## Anionic metabolites in small-intestinal and cecal contents of streptomycin-treated and untreated C57BL/6 mice

Contents of the lower small intestine and the cecum were collected from adult C57BL/6 mice that were either left untreated or given streptomycin. Streptomycin is an aminoglycoside antibiotic that depletes much of the resident gut microbiota and is widely used to make mice susceptible to Salmonella colonization. Comparing treated with untreated contents shows which nutrients and metabolites depend on the microbial community in each gut region.

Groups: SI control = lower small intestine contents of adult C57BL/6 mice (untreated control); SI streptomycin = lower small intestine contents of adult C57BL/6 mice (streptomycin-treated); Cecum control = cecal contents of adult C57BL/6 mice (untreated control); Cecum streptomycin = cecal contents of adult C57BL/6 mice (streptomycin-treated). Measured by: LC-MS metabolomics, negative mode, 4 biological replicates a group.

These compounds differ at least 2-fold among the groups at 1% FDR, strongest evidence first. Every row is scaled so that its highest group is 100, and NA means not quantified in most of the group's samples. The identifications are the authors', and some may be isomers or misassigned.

metabolite,SI control,SI streptomycin,Cecum control,Cecum streptomycin
Taurocholic acid,100,40,<1,<1
Succinic acid,100,1,8,2
Gluconic acid,22,35,2,100
N-Acetylmethionine,100,23,8,54
Malonic acid,28,40,4,100
Cholic acid,21,100,5,3
Malic acid,100,14,19,6
Citric acid,100,7,5,8
N-Acetylaspartic acid,53,8,100,30
5-Oxoproline,74,32,15,100
2-Hydroxyglutaric acid,100,12,70,20
2-Hydroxy-4-methylpentanoic acid,47,13,22,100
Glutaric acid,62,21,100,46
Methyl sulfate,90,100,20,49
Azelaic acid,22,36,63,100
Isethionic acid,88,61,16,100
4-Pyridoxic acid,60,36,100,81

Taurocholic acid and the tricarboxylic acid cycle intermediates citrate, malate and succinate are highest in untreated small-intestinal contents. Gluconic and malonic acids are highest in cecal contents after streptomycin and are low in untreated cecum. For compounds far more abundant in the small intestine, such as bile acids, the cecal differences appear small next to that peak.